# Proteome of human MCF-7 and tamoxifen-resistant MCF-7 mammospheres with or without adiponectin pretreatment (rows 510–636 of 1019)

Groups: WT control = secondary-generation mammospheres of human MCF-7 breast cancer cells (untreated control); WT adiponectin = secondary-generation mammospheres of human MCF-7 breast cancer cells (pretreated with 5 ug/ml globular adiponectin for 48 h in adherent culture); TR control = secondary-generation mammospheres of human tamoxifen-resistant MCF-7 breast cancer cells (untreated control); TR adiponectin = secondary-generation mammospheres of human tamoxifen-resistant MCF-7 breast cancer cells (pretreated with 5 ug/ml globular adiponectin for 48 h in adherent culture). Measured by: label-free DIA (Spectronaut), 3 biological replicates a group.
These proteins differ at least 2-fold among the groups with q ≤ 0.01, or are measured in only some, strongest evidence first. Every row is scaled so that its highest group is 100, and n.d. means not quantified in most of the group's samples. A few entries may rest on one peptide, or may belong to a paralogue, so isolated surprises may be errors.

{"gene_name": "ADGRE5", "name": "Adhesion G protein-coupled receptor E5", "WT control": 39, "WT adiponectin": 36, "TR control": 100, "TR adiponectin": 98}
{"gene_name": "SLC25A40", "name": "Mitochondrial glutathione transporter SLC25A40", "WT control": 93, "WT adiponectin": 100, "TR control": 45, "TR adiponectin": 43}
{"gene_name": "DHTKD1", "name": "2-oxoadipate dehydrogenase complex component E1", "WT control": 100, "WT adiponectin": 96, "TR control": 43, "TR adiponectin": 46}
{"gene_name": "EEF1A2", "name": "Elongation factor 1-alpha 2", "WT control": 88, "WT adiponectin": 100, "TR control": 44, "TR adiponectin": 40}
{"gene_name": "TMT1A", "name": "Thiol S-methyltransferase TMT1A", "WT control": 19, "WT adiponectin": 43, "TR control": 100, "TR adiponectin": 73}
{"gene_name": "FBXO28", "name": "F-box only protein 28", "WT control": 28, "WT adiponectin": 28, "TR control": 79, "TR adiponectin": 100}
{"gene_name": "GCA", "name": "Grancalcin", "WT control": 100, "WT adiponectin": 94, "TR control": 16, "TR adiponectin": 29}
{"gene_name": "TK1", "name": "Thymidine kinase, cytosolic", "WT control": 21, "WT adiponectin": 32, "TR control": 58, "TR adiponectin": 100}
{"gene_name": "DCAKD", "name": "Dephospho-CoA kinase domain-containing protein", "WT control": 96, "WT adiponectin": 100, "TR control": 41, "TR adiponectin": 43}
{"gene_name": "TMSB4X", "name": "Thymosin beta-4", "WT control": 32, "WT adiponectin": 18, "TR control": 100, "TR adiponectin": 94}
{"gene_name": "TOB1", "name": "Protein Tob1", "WT control": 91, "WT adiponectin": 100, "TR control": 15, "TR adiponectin": 54}
{"gene_name": "UBALD1", "name": "UBA-like domain-containing protein 1", "WT control": 17, "WT adiponectin": 28, "TR control": 100, "TR adiponectin": 96}
{"gene_name": "FGD1", "name": "FYVE, RhoGEF and PH domain-containing protein 1", "WT control": 94, "WT adiponectin": 100, "TR control": 22, "TR adiponectin": 52}
{"gene_name": "USP35", "name": "Ubiquitin carboxyl-terminal hydrolase 35", "WT control": 100, "WT adiponectin": 85, "TR control": 23, "TR adiponectin": 34}
{"gene_name": "SLC16A1", "name": "Monocarboxylate transporter 1", "WT control": 33, "WT adiponectin": 17, "TR control": 100, "TR adiponectin": 91}
{"gene_name": "MAVS", "name": "Mitochondrial antiviral-signaling protein", "WT control": 99, "WT adiponectin": 100, "TR control": 48, "TR adiponectin": 49}
{"gene_name": "NPRL2", "name": "GATOR1 complex protein NPRL2", "WT control": 21, "WT adiponectin": 28, "TR control": 49, "TR adiponectin": 100}
{"gene_name": "CLYBL", "name": "Citramalyl-CoA lyase, mitochondrial", "WT control": 16, "WT adiponectin": 17, "TR control": 100, "TR adiponectin": 92}
{"gene_name": "UTP25", "name": "U3 small nucleolar RNA-associated protein 25 homolog", "WT control": 39, "WT adiponectin": 49, "TR control": 100, "TR adiponectin": 84}
{"gene_name": "SLC67A1", "name": "Solute carrier family 67 member A1", "WT control": 100, "WT adiponectin": 98, "TR control": 44, "TR adiponectin": 46}
{"gene_name": "ZNF593", "name": "Zinc finger protein 593", "WT control": 46, "WT adiponectin": 47, "TR control": 100, "TR adiponectin": 87}
{"gene_name": "RILPL1", "name": "RILP-like protein 1", "WT control": 100, "WT adiponectin": 94, "TR control": 35, "TR adiponectin": 24}
{"gene_name": "PDP1", "name": "[Pyruvate dehydrogenase [acetyl-transferring]]-phosphatase 1, mitochondrial", "WT control": 92, "WT adiponectin": 100, "TR control": 43, "TR adiponectin": 41}
{"gene_name": "OPA3", "name": "Optic atrophy 3 protein", "WT control": 22, "WT adiponectin": 26, "TR control": 100, "TR adiponectin": 65}
{"gene_name": "KCTD18", "name": "BTB/POZ domain-containing protein KCTD18", "WT control": 98, "WT adiponectin": 100, "TR control": 40, "TR adiponectin": 36}
{"gene_name": "PPP6R2", "name": "Serine/threonine-protein phosphatase 6 regulatory subunit 2", "WT control": 94, "WT adiponectin": 100, "TR control": 42, "TR adiponectin": 43}
{"gene_name": "SMPDL3A", "name": "Cyclic GMP-AMP phosphodiesterase SMPDL3A", "WT control": 100, "WT adiponectin": 16, "TR control": 29, "TR adiponectin": 65}
{"gene_name": "PRPF31", "name": "U4/U6 small nuclear ribonucleoprotein Prp31", "WT control": 36, "WT adiponectin": 33, "TR control": 100, "TR adiponectin": 93}
{"gene_name": "ESR1", "name": "Estrogen receptor", "WT control": 86, "WT adiponectin": 100, "TR control": 22, "TR adiponectin": 26}
{"gene_name": "FXN", "name": "Frataxin, mitochondrial", "WT control": 32, "WT adiponectin": 41, "TR control": 100, "TR adiponectin": 81}
{"gene_name": "QPRT", "name": "Nicotinate-nucleotide pyrophosphorylase [carboxylating]", "WT control": 97, "WT adiponectin": 100, "TR control": 48, "TR adiponectin": 47}
{"gene_name": "MAPK13", "name": "Mitogen-activated protein kinase 13", "WT control": 100, "WT adiponectin": 97, "TR control": 53, "TR adiponectin": 50}
{"gene_name": "HDHD5", "name": "Haloacid dehalogenase-like hydrolase domain-containing 5", "WT control": 47, "WT adiponectin": 48, "TR control": 100, "TR adiponectin": 95}
{"gene_name": "ELAVL1", "name": "ELAV-like protein 1", "WT control": 91, "WT adiponectin": 100, "TR control": 48, "TR adiponectin": 53}
{"gene_name": "UQCC3", "name": "Ubiquinol-cytochrome-c reductase complex assembly factor 3", "WT control": 36, "WT adiponectin": 25, "TR control": 100, "TR adiponectin": 89}
{"gene_name": "SPAG1", "name": "Sperm-associated antigen 1", "WT control": 96, "WT adiponectin": 100, "TR control": 47, "TR adiponectin": 49}
{"gene_name": "HECTD3", "name": "E3 ubiquitin-protein ligase HECTD3", "WT control": 100, "WT adiponectin": 96, "TR control": 45, "TR adiponectin": 46}
{"gene_name": "SUSD2", "name": "Sushi domain-containing protein 2", "WT control": 100, "WT adiponectin": 93, "TR control": 44, "TR adiponectin": 46}
{"gene_name": "SELENBP1", "name": "Methanethiol oxidase", "WT control": 85, "WT adiponectin": 100, "TR control": 46, "TR adiponectin": 45}
{"gene_name": "RRP15", "name": "RRP15-like protein", "WT control": 48, "WT adiponectin": 42, "TR control": 100, "TR adiponectin": 83}
{"gene_name": "PRKAR2A", "name": "cAMP-dependent protein kinase type II-alpha regulatory subunit", "WT control": 33, "WT adiponectin": 22, "TR control": 100, "TR adiponectin": 95}
{"gene_name": "ARHGEF1", "name": "Rho guanine nucleotide exchange factor 1", "WT control": 45, "WT adiponectin": 50, "TR control": 100, "TR adiponectin": 95}
{"gene_name": "ZZEF1", "name": "Zinc finger ZZ-type and EF-hand domain-containing protein 1", "WT control": 100, "WT adiponectin": 98, "TR control": 45, "TR adiponectin": 48}
{"gene_name": "ATP2B1", "name": "Plasma membrane calcium-transporting ATPase 1", "WT control": 43, "WT adiponectin": 40, "TR control": 100, "TR adiponectin": 94}
{"gene_name": "MAOB", "name": "Amine oxidase [flavin-containing] B", "WT control": 20, "WT adiponectin": 29, "TR control": 83, "TR adiponectin": 100}
{"gene_name": "GALNT14", "name": "Polypeptide N-acetylgalactosaminyltransferase 14", "WT control": 21, "WT adiponectin": 17, "TR control": 99, "TR adiponectin": 100}
{"gene_name": "CCDC86", "name": "Coiled-coil domain-containing protein 86", "WT control": 24, "WT adiponectin": 20, "TR control": 87, "TR adiponectin": 100}
{"gene_name": "ENGASE", "name": "Cytosolic endo-beta-N-acetylglucosaminidase", "WT control": 72, "WT adiponectin": 100, "TR control": 37, "TR adiponectin": 28}
{"gene_name": "BID", "name": "BH3-interacting domain death agonist", "WT control": 46, "WT adiponectin": 54, "TR control": 100, "TR adiponectin": 87}
{"gene_name": "URI1", "name": "Unconventional prefoldin RPB5 interactor 1", "WT control": 19, "WT adiponectin": 19, "TR control": 76, "TR adiponectin": 100}
{"gene_name": "AHCYL1", "name": "S-adenosylhomocysteine hydrolase-like protein 1", "WT control": 93, "WT adiponectin": 100, "TR control": 49, "TR adiponectin": 48}
{"gene_name": "CHMP6", "name": "Charged multivesicular body protein 6", "WT control": 99, "WT adiponectin": 100, "TR control": 40, "TR adiponectin": 44}
{"gene_name": "SNX8", "name": "Sorting nexin-8", "WT control": 90, "WT adiponectin": 100, "TR control": 45, "TR adiponectin": 56}
{"gene_name": "OVCA2", "name": "Esterase OVCA2", "WT control": 99, "WT adiponectin": 100, "TR control": 39, "TR adiponectin": 42}
{"gene_name": "SEMA3B", "name": "Semaphorin-3B", "WT control": 100, "WT adiponectin": 96, "TR control": 18, "TR adiponectin": 24}
{"gene_name": "SHCBP1", "name": "SHC SH2 domain-binding protein 1", "WT control": 43, "WT adiponectin": 39, "TR control": 97, "TR adiponectin": 100}
{"gene_name": "MT-CO2", "name": "Cytochrome c oxidase subunit 2", "WT control": 55, "WT adiponectin": 47, "TR control": 100, "TR adiponectin": 87}
{"gene_name": "BASP1", "name": "Brain acid soluble protein 1", "WT control": 96, "WT adiponectin": 100, "TR control": 46, "TR adiponectin": 48}
{"gene_name": "PICK1", "name": "PRKCA-binding protein", "WT control": 100, "WT adiponectin": 92, "TR control": 33, "TR adiponectin": 41}
{"gene_name": "H1-2", "name": "Histone H1.2", "WT control": 87, "WT adiponectin": 100, "TR control": 44, "TR adiponectin": 58}
{"gene_name": "C2CD4C", "name": "C2 calcium-dependent domain-containing protein 4C", "WT control": 100, "WT adiponectin": 93, "TR control": 33, "TR adiponectin": 37}
{"gene_name": "LZTFL1", "name": "Leucine zipper transcription factor-like protein 1", "WT control": 100, "WT adiponectin": 94, "TR control": 41, "TR adiponectin": 32}
{"gene_name": "CDKN1B", "name": "Cyclin-dependent kinase inhibitor 1B", "WT control": 79, "WT adiponectin": 100, "TR control": 33, "TR adiponectin": 46}
{"gene_name": "ADSS1", "name": "Adenylosuccinate synthetase isozyme 1", "WT control": 92, "WT adiponectin": 100, "TR control": 40, "TR adiponectin": 38}
{"gene_name": "EEF2K", "name": "Eukaryotic elongation factor 2 kinase", "WT control": 54, "WT adiponectin": 42, "TR control": 100, "TR adiponectin": 97}
{"gene_name": "QDPR", "name": "Dihydropteridine reductase", "WT control": 100, "WT adiponectin": 92, "TR control": 47, "TR adiponectin": 46}
{"gene_name": "KIFC1", "name": "Kinesin-like protein KIFC1", "WT control": 52, "WT adiponectin": 45, "TR control": 100, "TR adiponectin": 94}
{"gene_name": "PPDPF", "name": "Pancreatic progenitor cell differentiation and proliferation factor", "WT control": 19, "WT adiponectin": 100, "TR control": 94, "TR adiponectin": 85}
{"gene_name": "NOM1", "name": "Nucleolar MIF4G domain-containing protein 1", "WT control": 43, "WT adiponectin": 42, "TR control": 100, "TR adiponectin": 99}
{"gene_name": "PLOD2", "name": "Procollagen-lysine,2-oxoglutarate 5-dioxygenase 2", "WT control": 52, "WT adiponectin": 43, "TR control": 97, "TR adiponectin": 100}
{"gene_name": "SLC38A2", "name": "Sodium-coupled neutral amino acid symporter 2", "WT control": 41, "WT adiponectin": 40, "TR control": 100, "TR adiponectin": 67}
{"gene_name": "HOOK2", "name": "Protein Hook homolog 2", "WT control": 100, "WT adiponectin": 99, "TR control": 46, "TR adiponectin": 47}
{"gene_name": "CBX6", "name": "Chromobox protein homolog 6", "WT control": 36, "WT adiponectin": 27, "TR control": 64, "TR adiponectin": 100}
{"gene_name": "RAB26", "name": "Ras-related protein Rab-26", "WT control": 100, "WT adiponectin": 93, "TR control": 17, "TR adiponectin": 50}
{"gene_name": "GALNT1", "name": "Polypeptide N-acetylgalactosaminyltransferase 1", "WT control": 34, "WT adiponectin": 29, "TR control": 100, "TR adiponectin": 67}
{"gene_name": "FUBP1", "name": "Far upstream element-binding protein 1", "WT control": 29, "WT adiponectin": 20, "TR control": 74, "TR adiponectin": 100}
{"gene_name": "TC2N", "name": "Tandem C2 domains nuclear protein", "WT control": 100, "WT adiponectin": 96, "TR control": 48, "TR adiponectin": 51}
{"gene_name": "LYRM4", "name": "LYR motif-containing protein 4", "WT control": 44, "WT adiponectin": 31, "TR control": 100, "TR adiponectin": 81}
{"gene_name": "TMEM177", "name": "Transmembrane protein 177", "WT control": 18, "WT adiponectin": 67, "TR control": 100, "TR adiponectin": 96}
{"gene_name": "PPM1E", "name": "Protein phosphatase 1E", "WT control": 53, "WT adiponectin": 47, "TR control": 99, "TR adiponectin": 100}
{"gene_name": "SIPA1L1", "name": "Signal-induced proliferation-associated 1-like protein 1", "WT control": 96, "WT adiponectin": 100, "TR control": 37, "TR adiponectin": 25}
{"gene_name": "TMEM11", "name": "Transmembrane protein 11, mitochondrial", "WT control": 100, "WT adiponectin": 94, "TR control": 46, "TR adiponectin": 50}
{"gene_name": "ARFGEF1", "name": "Brefeldin A-inhibited guanine nucleotide-exchange protein 1", "WT control": 78, "WT adiponectin": 100, "TR control": 44, "TR adiponectin": 46}
{"gene_name": "TOM1", "name": "Target of Myb1 membrane trafficking protein", "WT control": 100, "WT adiponectin": 94, "TR control": 45, "TR adiponectin": 50}
{"gene_name": "LENG9", "name": "Leukocyte receptor cluster member 9", "WT control": 79, "WT adiponectin": 100, "TR control": 36, "TR adiponectin": 31}
{"gene_name": "RPS17", "name": "Small ribosomal subunit protein eS17", "WT control": 36, "WT adiponectin": 96, "TR control": 83, "TR adiponectin": 100}
{"gene_name": "TBC1D2", "name": "TBC1 domain family member 2A", "WT control": 87, "WT adiponectin": 100, "TR control": 39, "TR adiponectin": 42}
{"gene_name": "SCRN1", "name": "Secernin-1", "WT control": 98, "WT adiponectin": 100, "TR control": 52, "TR adiponectin": 48}
{"gene_name": "ROCK1", "name": "Rho-associated protein kinase 1", "WT control": 97, "WT adiponectin": 100, "TR control": 45, "TR adiponectin": 42}
{"gene_name": "TMEM101", "name": "Transmembrane protein 101", "WT control": 100, "WT adiponectin": 88, "TR control": 46, "TR adiponectin": 32}
{"gene_name": "SIDT2", "name": "SID1 transmembrane family member 2", "WT control": 100, "WT adiponectin": 94, "TR control": 34, "TR adiponectin": 37}
{"gene_name": "DGUOK", "name": "Deoxyguanosine kinase, mitochondrial", "WT control": 36, "WT adiponectin": 43, "TR control": 100, "TR adiponectin": 89}
{"gene_name": "ZBTB4", "name": "Zinc finger and BTB domain-containing protein 4", "WT control": 93, "WT adiponectin": 100, "TR control": 30, "TR adiponectin": 29}
{"gene_name": "HSPA13", "name": "Heat shock 70 kDa protein 13", "WT control": 47, "WT adiponectin": 42, "TR control": 95, "TR adiponectin": 100}
{"gene_name": "MICALL2", "name": "MICAL-like protein 2", "WT control": 98, "WT adiponectin": 100, "TR control": 34, "TR adiponectin": 37}
{"gene_name": "RNF113A", "name": "E3 ubiquitin-protein ligase RNF113A", "WT control": 44, "WT adiponectin": 49, "TR control": 100, "TR adiponectin": 95}
{"gene_name": "IGFBP4", "name": "Insulin-like growth factor-binding protein 4", "WT control": 100, "WT adiponectin": 91, "TR control": 38, "TR adiponectin": 33}
{"gene_name": "RPL11", "name": "Large ribosomal subunit protein uL5", "WT control": 35, "WT adiponectin": 37, "TR control": 100, "TR adiponectin": 98}
{"gene_name": "PPP1R14B", "name": "Protein phosphatase 1 regulatory subunit 14B", "WT control": 42, "WT adiponectin": 42, "TR control": 99, "TR adiponectin": 100}
{"gene_name": "MTFR1L", "name": "Mitochondrial fission regulator 1-like", "WT control": 62, "WT adiponectin": 64, "TR control": 20, "TR adiponectin": 100}
{"gene_name": "DTL", "name": "Denticleless protein homolog", "WT control": 29, "WT adiponectin": 35, "TR control": 89, "TR adiponectin": 100}
{"gene_name": "NADSYN1", "name": "Glutamine-dependent NAD(+) synthetase", "WT control": 74, "WT adiponectin": 100, "TR control": 22, "TR adiponectin": 35}
{"gene_name": "ZNHIT6", "name": "Box C/D snoRNA protein 1", "WT control": 26, "WT adiponectin": 40, "TR control": 91, "TR adiponectin": 100}
{"gene_name": "HEMK2", "name": "Methyltransferase HEMK2", "WT control": 41, "WT adiponectin": 47, "TR control": 100, "TR adiponectin": 100}
{"gene_name": "MYL12B/MYL12A", "name": "Myosin regulatory light chain 12B", "WT control": 91, "WT adiponectin": 100, "TR control": 43, "TR adiponectin": 53}
{"gene_name": "WARS2", "name": "Tryptophan--tRNA ligase, mitochondrial", "WT control": 42, "WT adiponectin": 57, "TR control": 100, "TR adiponectin": 94}
{"gene_name": "TEX30", "name": "Testis-expressed protein 30", "WT control": 18, "WT adiponectin": 26, "TR control": 79, "TR adiponectin": 100}
{"gene_name": "PON2", "name": "Paraoxonase", "WT control": 98, "WT adiponectin": 100, "TR control": 39, "TR adiponectin": 36}
{"gene_name": "PLK1", "name": "Serine/threonine-protein kinase PLK1", "WT control": 47, "WT adiponectin": 34, "TR control": 87, "TR adiponectin": 100}
{"gene_name": "CRK", "name": "Adapter molecule crk", "WT control": 98, "WT adiponectin": 100, "TR control": 47, "TR adiponectin": 44}
{"gene_name": "CUEDC2", "name": "CUE domain-containing protein 2", "WT control": 100, "WT adiponectin": 98, "TR control": 44, "TR adiponectin": 49}
{"gene_name": "NUDT9", "name": "ADP-ribose pyrophosphatase, mitochondrial", "WT control": 51, "WT adiponectin": 46, "TR control": 99, "TR adiponectin": 100}
{"gene_name": "APEX1", "name": "DNA repair nuclease/redox regulator APEX1", "WT control": 20, "WT adiponectin": 42, "TR control": 100, "TR adiponectin": 96}
{"gene_name": "MFSD10", "name": "Major facilitator superfamily domain-containing protein 10", "WT control": 85, "WT adiponectin": 100, "TR control": 43, "TR adiponectin": 43}
{"gene_name": "MFN1", "name": "Mitofusin-1", "WT control": 81, "WT adiponectin": 100, "TR control": 27, "TR adiponectin": 46}
{"gene_name": "NOL10", "name": "Nucleolar protein 10", "WT control": 47, "WT adiponectin": 50, "TR control": 95, "TR adiponectin": 100}
{"gene_name": "CLN6", "name": "Ceroid-lipofuscinosis neuronal protein 6", "WT control": 34, "WT adiponectin": 46, "TR control": 76, "TR adiponectin": 100}
{"gene_name": "LRBA", "name": "Lipopolysaccharide-responsive and beige-like anchor protein", "WT control": 86, "WT adiponectin": 100, "TR control": 19, "TR adiponectin": 32}
{"gene_name": "FAM210B", "name": "Protein FAM210B, mitochondrial", "WT control": 75, "WT adiponectin": 100, "TR control": 53, "TR adiponectin": 34}
{"gene_name": "PECR", "name": "Peroxisomal trans-2-enoyl-CoA reductase", "WT control": 100, "WT adiponectin": 99, "TR control": 50, "TR adiponectin": 48}
{"gene_name": "SPART", "name": "Spartin", "WT control": 85, "WT adiponectin": 100, "TR control": 35, "TR adiponectin": 33}
{"gene_name": "PBXIP1", "name": "Pre-B-cell leukemia transcription factor-interacting protein 1", "WT control": 100, "WT adiponectin": 100, "TR control": 55, "TR adiponectin": 49}
{"gene_name": "GPR108", "name": "Protein GPR108", "WT control": 68, "WT adiponectin": 100, "TR control": 33, "TR adiponectin": 20}
{"gene_name": "WIPI2", "name": "WD repeat domain phosphoinositide-interacting protein 2", "WT control": 97, "WT adiponectin": 100, "TR control": 59, "TR adiponectin": 46}
{"gene_name": "FXR2", "name": "RNA-binding protein FXR2", "WT control": 95, "WT adiponectin": 100, "TR control": 51, "TR adiponectin": 49}
{"gene_name": "TIMM17A", "name": "Mitochondrial import inner membrane translocase subunit Tim17-A", "WT control": 24, "WT adiponectin": 26, "TR control": 43, "TR adiponectin": 100}
{"gene_name": "SDHAF2", "name": "Succinate dehydrogenase assembly factor 2, mitochondrial", "WT control": 41, "WT adiponectin": 46, "TR control": 100, "TR adiponectin": 88}